Serum proteins in male DBA/2 mice with Plasmodium berghei ANKA malaria-associated ARDS at 7 and 9 days after infection (undepleted serum)

Male DBA/2 mice infected with Plasmodium berghei ANKA develop an acute respiratory distress syndrome resembling the lung complication of severe human malaria. Serum was taken from uninfected mice and from infected mice diagnosed with ARDS at necropsy (pleural effusion, congested lungs) on day 7 or day 9. Here the serum was digested directly, without removing abundant proteins, and compared across the three groups.

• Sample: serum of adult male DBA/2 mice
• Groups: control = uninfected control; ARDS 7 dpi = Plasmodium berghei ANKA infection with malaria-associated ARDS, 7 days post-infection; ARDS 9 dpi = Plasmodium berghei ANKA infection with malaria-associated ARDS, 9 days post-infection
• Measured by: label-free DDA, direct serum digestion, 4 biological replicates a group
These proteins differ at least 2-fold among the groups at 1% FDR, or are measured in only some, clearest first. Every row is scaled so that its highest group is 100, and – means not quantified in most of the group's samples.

• Serum amyloid A-1 protein (Saa1) | control = <1, ARDS 7 dpi = 100, ARDS 9 dpi = 48
• Serum amyloid A-2 protein (Saa2) | control = <1, ARDS 7 dpi = 100, ARDS 9 dpi = 48
• Alpha-1-acid glycoprotein 2 (Orm2) | control = <1, ARDS 7 dpi = 100, ARDS 9 dpi = 60
• Ig kappa chain V-III region PC 3741/TEPC 111 (P01660) | control = 1, ARDS 7 dpi = 12, ARDS 9 dpi = 100
• Ig kappa chain V-III region PC 7043 (P01665) | control = 2, ARDS 7 dpi = 17, ARDS 9 dpi = 100
• Major urinary protein 2 (Mup2) | control = 100, ARDS 7 dpi = 10, ARDS 9 dpi = 1
• Ig kappa chain V-III region PC 4050 (P01663) | control = 3, ARDS 7 dpi = 15, ARDS 9 dpi = 100
• Actin, alpha skeletal muscle (Acta1) | control = 2, ARDS 7 dpi = 100, ARDS 9 dpi = 69
• Immunoglobulin heavy constant gamma 2A (Ighg2a) | control = 2, ARDS 7 dpi = 20, ARDS 9 dpi = 100
• Leukemia inhibitory factor receptor (Lifr) | control = 100, ARDS 7 dpi = 14, ARDS 9 dpi = 6
• Ig kappa chain V-III region PC 6684 (P01670) | control = 5, ARDS 7 dpi = 29, ARDS 9 dpi = 100
• Major urinary protein 17 (Mup17) | control = 100, ARDS 7 dpi = 4, ARDS 9 dpi = 1
• H-2 class I histocompatibility antigen, Q8 alpha chain (H2-Q8) | control = 8, ARDS 7 dpi = 95, ARDS 9 dpi = 100
• Ig heavy chain V region 102 (P01750) | control = 5, ARDS 7 dpi = 22, ARDS 9 dpi = 100
• Immunoglobulin heavy constant gamma 2B (Ighg2b) | control = 6, ARDS 7 dpi = 35, ARDS 9 dpi = 100
• Actin, cytoplasmic 1 (Actb) | control = 8, ARDS 7 dpi = 100, ARDS 9 dpi = 78
• Insulin-like growth factor-binding protein complex acid labile subunit (Igfals) | control = 100, ARDS 7 dpi = 7, ARDS 9 dpi = 8
• Haptoglobin (Hp) | control = 100, ARDS 7 dpi = 11, ARDS 9 dpi = 7
• L-lactate dehydrogenase A chain (Ldha) | control = 6, ARDS 7 dpi = 100, ARDS 9 dpi = 94
• Serum amyloid A-3 protein (Saa3) | control = 2, ARDS 7 dpi = 100, ARDS 9 dpi = 34
• H-2 class I histocompatibility antigen, K-D alpha chain (H2-K1) | control = 10, ARDS 7 dpi = 100, ARDS 9 dpi = 90
• Neutrophil gelatinase-associated lipocalin (Lcn2) | control = 4, ARDS 7 dpi = 100, ARDS 9 dpi = 19
• Heat shock cognate 71 kDa protein (Hspa8) | control = 5, ARDS 7 dpi = 100, ARDS 9 dpi = 90
• Platelet-activating factor acetylhydrolase (Pla2g7) | control = 14, ARDS 7 dpi = 64, ARDS 9 dpi = 100
• Ig heavy chain V region AC38 205.12 (P06330) | control = 9, ARDS 7 dpi = 26, ARDS 9 dpi = 100
• Apolipoprotein C-II (Apoc2) | control = 100, ARDS 7 dpi = 10, ARDS 9 dpi = 19
• Lipopolysaccharide-binding protein (Lbp) | control = 15, ARDS 7 dpi = 100, ARDS 9 dpi = 72
• Inter-alpha-trypsin inhibitor heavy chain H3 (Itih3) | control = 20, ARDS 7 dpi = 93, ARDS 9 dpi = 100
• 14-3-3 protein zeta/delta (Ywhaz) | control = 11, ARDS 7 dpi = 100, ARDS 9 dpi = 75
• Carboxylesterase 1C (Ces1c) | control = 100, ARDS 7 dpi = 28, ARDS 9 dpi = 20
• Alpha-1-acid glycoprotein 1 (Orm1) | control = 20, ARDS 7 dpi = 92, ARDS 9 dpi = 100
• Alpha-1-antitrypsin 1-3 (Serpina1c) | control = 100, ARDS 7 dpi = 14, ARDS 9 dpi = 12
• Serum amyloid P-component (Apcs) | control = 21, ARDS 7 dpi = 100, ARDS 9 dpi = 95
• Vitamin K-dependent protein Z (Proz) | control = 100, ARDS 7 dpi = 7, ARDS 9 dpi = 6
• Nucleoside diphosphate kinase B (Nme2) | control = 11, ARDS 7 dpi = 100, ARDS 9 dpi = 64
• Serine protease inhibitor A3N (Serpina3n) | control = 19, ARDS 7 dpi = 100, ARDS 9 dpi = 69
• Ceruloplasmin (Cp) | control = 27, ARDS 7 dpi = 85, ARDS 9 dpi = 100
• Fibulin-1 (Fbln1) | control = 100, ARDS 7 dpi = 24, ARDS 9 dpi = 9
• Proteoglycan 4 (Prg4) | control = 15, ARDS 7 dpi = 100, ARDS 9 dpi = 63
• Ig gamma-3 chain C region (P03987) | control = 11, ARDS 7 dpi = 42, ARDS 9 dpi = 100
• Malate dehydrogenase, cytoplasmic (Mdh1) | control = 8, ARDS 7 dpi = 100, ARDS 9 dpi = 51
• Cytochrome c, somatic (Cycs) | control = 12, ARDS 7 dpi = 100, ARDS 9 dpi = 72
• Complement component C9 (C9) | control = 100, ARDS 7 dpi = 66, ARDS 9 dpi = 25
• Apolipoprotein C-III (Apoc3) | control = 100, ARDS 7 dpi = 27, ARDS 9 dpi = 27
• Mannose-binding protein C (Mbl2) | control = 100, ARDS 7 dpi = 36, ARDS 9 dpi = 17
• Afamin (Afm) | control = 100, ARDS 7 dpi = 37, ARDS 9 dpi = 29
• Ig kappa chain V-V region HP 123E6 (P01646) | control = 15, ARDS 7 dpi = 25, ARDS 9 dpi = 100
• Carbonic anhydrase 2 (Ca2) | control = 12, ARDS 7 dpi = 98, ARDS 9 dpi = 100
• Complement component C8 alpha chain (C8a) | control = 100, ARDS 7 dpi = 50, ARDS 9 dpi = 29
• Immunoglobulin kappa constant (Igkc) | control = 20, ARDS 7 dpi = 42, ARDS 9 dpi = 100
• Complement C1q subcomponent subunit A (C1qa) | control = 100, ARDS 7 dpi = 18, ARDS 9 dpi = 26
• Creatine kinase M-type (Ckm) | control = 8, ARDS 7 dpi = 100, ARDS 9 dpi = 63
• Hemopexin (Hpx) | control = 32, ARDS 7 dpi = 100, ARDS 9 dpi = 90
• Transketolase (Tkt) | control = 14, ARDS 7 dpi = 100, ARDS 9 dpi = 29
• Progranulin (Grn) | control = 19, ARDS 7 dpi = 100, ARDS 9 dpi = 59
• Complement component C8 beta chain (C8b) | control = 100, ARDS 7 dpi = 37, ARDS 9 dpi = 31
• Carboxypeptidase N subunit 2 (Cpn2) | control = 100, ARDS 7 dpi = 33, ARDS 9 dpi = 38
• Alpha-1-antitrypsin 1-1 (Serpina1a) | control = 100, ARDS 7 dpi = 52, ARDS 9 dpi = 29
• Plasma kallikrein (Klkb1) | control = 100, ARDS 7 dpi = 32, ARDS 9 dpi = 36
• Transthyretin (Ttr) | control = 100, ARDS 7 dpi = 36, ARDS 9 dpi = 31
• Ig heavy chain V region 3-6 (Ighv3-6) | control = 12, ARDS 7 dpi = 38, ARDS 9 dpi = 100
• Interleukin-1 receptor accessory protein (Il1rap) | control = 100, ARDS 7 dpi = 24, ARDS 9 dpi = 33
• Coagulation factor XIII B chain (F13b) | control = 100, ARDS 7 dpi = 27, ARDS 9 dpi = 31
• Ig alpha chain C region (P01878) | control = 25, ARDS 7 dpi = 100, ARDS 9 dpi = 71
• Pyruvate kinase PKM (Pkm) | control = 23, ARDS 7 dpi = 100, ARDS 9 dpi = 53
• Immunoglobulin kappa chain variable 12-41 (Igkv12-41) | control = 18, ARDS 7 dpi = 22, ARDS 9 dpi = 100
• Complement component C8 gamma chain (C8g) | control = 100, ARDS 7 dpi = 40, ARDS 9 dpi = 33
• Protein AMBP (Ambp) | control = 37, ARDS 7 dpi = 80, ARDS 9 dpi = 100
• Fructose-bisphosphate aldolase A (Aldoa) | control = 12, ARDS 7 dpi = 100, ARDS 9 dpi = 79
• Coagulation factor X (F10) | control = 100, ARDS 7 dpi = 37, ARDS 9 dpi = 36
• Corticosteroid-binding globulin (Serpina6) | control = 100, ARDS 7 dpi = 35, ARDS 9 dpi = 23
• Apolipoprotein A-II (Apoa2) | control = 100, ARDS 7 dpi = 31, ARDS 9 dpi = 23
• Mannose-binding protein A (Mbl1) | control = 100, ARDS 7 dpi = 45, ARDS 9 dpi = 29
• Apolipoprotein D (Apod) | control = 34, ARDS 7 dpi = 52, ARDS 9 dpi = 100
• Ig kappa chain V-III region PC 7132 (P01655) | control = 14, ARDS 7 dpi = 29, ARDS 9 dpi = 100
• Platelet glycoprotein Ib alpha chain (Gp1ba) | control = 100, ARDS 7 dpi = 22, ARDS 9 dpi = 36
• Carboxypeptidase N catalytic chain (Cpn1) | control = 100, ARDS 7 dpi = 38, ARDS 9 dpi = 34
• Ig gamma-1 chain C region, membrane-bound form (Ighg1) | control = 31, ARDS 7 dpi = 26, ARDS 9 dpi = 100
• Gelsolin (Gsn) | control = 100, ARDS 7 dpi = 46, ARDS 9 dpi = 37
• Coronin-1A (Coro1a) | control = 15, ARDS 7 dpi = 100, ARDS 9 dpi = 47
• Murinoglobulin-1 (Mug1) | control = 100, ARDS 7 dpi = 37, ARDS 9 dpi = 54
• Ig kappa chain V-V region L6 (P01638) | control = 25, ARDS 7 dpi = 48, ARDS 9 dpi = 100
• Complement C1q subcomponent subunit B (C1qb) | control = 100, ARDS 7 dpi = 26, ARDS 9 dpi = 32
• Apolipoprotein C-IV (Apoc4) | control = 100, ARDS 7 dpi = 30, ARDS 9 dpi = 34
• Serum paraoxonase/arylesterase 1 (Pon1) | control = 100, ARDS 7 dpi = 33, ARDS 9 dpi = 40
• Retinol-binding protein 4 (Rbp4) | control = 100, ARDS 7 dpi = 34, ARDS 9 dpi = 33
• Complement factor D (Cfd) | control = 100, ARDS 7 dpi = 66, ARDS 9 dpi = 39
• Ig lambda-1 chain V region (P01723) | control = 26, ARDS 7 dpi = 46, ARDS 9 dpi = 100
• Phosphatidylcholine-sterol acyltransferase (Lcat) | control = 39, ARDS 7 dpi = 100, ARDS 9 dpi = 64
• Ig heavy chain V region MOPC 47A (P01786) | control = 38, ARDS 7 dpi = 37, ARDS 9 dpi = 100
• Lumican (Lum) | control = 100, ARDS 7 dpi = 56, ARDS 9 dpi = 33
• Thrombospondin-4 (Thbs4) | control = 100, ARDS 7 dpi = 42, ARDS 9 dpi = 27
• Plasma protease C1 inhibitor (Serping1) | control = 44, ARDS 7 dpi = 100, ARDS 9 dpi = 75
• Epidermal growth factor receptor (Egfr) | control = 100, ARDS 7 dpi = 55, ARDS 9 dpi = 42
• Cathepsin Z (Ctsz) | control = 37, ARDS 7 dpi = 100, ARDS 9 dpi = 91
• H-2 class I histocompatibility antigen, Q10 alpha chain (H2-Q10) | control = 100, ARDS 7 dpi = 40, ARDS 9 dpi = 40
• Mannan-binding lectin serine protease 2 (Masp2) | control = 100, ARDS 7 dpi = 52, ARDS 9 dpi = 23
• Serine protease inhibitor A3M (Serpina3m) | control = 41, ARDS 7 dpi = 100, ARDS 9 dpi = 99
• Immunoglobulin kappa chain variable 9-120 (Igkv9-120) | control = 30, ARDS 7 dpi = 39, ARDS 9 dpi = 100
• Properdin (Cfp) | control = 100, ARDS 7 dpi = 53, ARDS 9 dpi = 49
• Apolipoprotein C-I (Apoc1) | control = 100, ARDS 7 dpi = 50, ARDS 9 dpi = 41
• Ig heavy chain V region X44 (P01807) | control = 94, ARDS 7 dpi = 46, ARDS 9 dpi = 100
• Myoglobin (Mb) | control = 32, ARDS 7 dpi = 100, ARDS 9 dpi = 33
• Complement C1q subcomponent subunit C (C1qc) | control = 100, ARDS 7 dpi = 43, ARDS 9 dpi = 40
• Apolipoprotein M (Apom) | control = 100, ARDS 7 dpi = 60, ARDS 9 dpi = 42
• Apolipoprotein A-IV (Apoa4) | control = 50, ARDS 7 dpi = 43, ARDS 9 dpi = 100
• C-reactive protein (Crp) | control = 44, ARDS 7 dpi = 100, ARDS 9 dpi = 66
• Ig kappa chain V-II region 26-10 (P01631) | control = 45, ARDS 7 dpi = 65, ARDS 9 dpi = 100
• Fatty acid-binding protein, heart (Fabp3) | control = 100, ARDS 7 dpi = 47, ARDS 9 dpi = 91
• MLV-related proviral Env polyprotein (P10404) | control = 48, ARDS 7 dpi = 100, ARDS 9 dpi = 46
• SPARC-like protein 1 (Sparcl1) | control = 44, ARDS 7 dpi = 87, ARDS 9 dpi = 100
• Factor VII-activating protease (Habp2) | control = 100, ARDS 7 dpi = 50, ARDS 9 dpi = 49

Serum amyloid A-1, A-2 and A-3, alpha-1-acid glycoprotein 2 and lipocalin-2 peak at day 7, the classic acute-phase pattern of the liver. Haptoglobin falls several-fold in infected mice, as expected when it is consumed binding haemoglobin released by lysed red cells, and liver-made major urinary proteins also drop. Immunoglobulin chains climb to their highest at day 9, while muscle proteins such as skeletal actin and myoglobin and intracellular enzymes such as lactate dehydrogenase A peak at day 7, pointing to tissue or red-cell damage.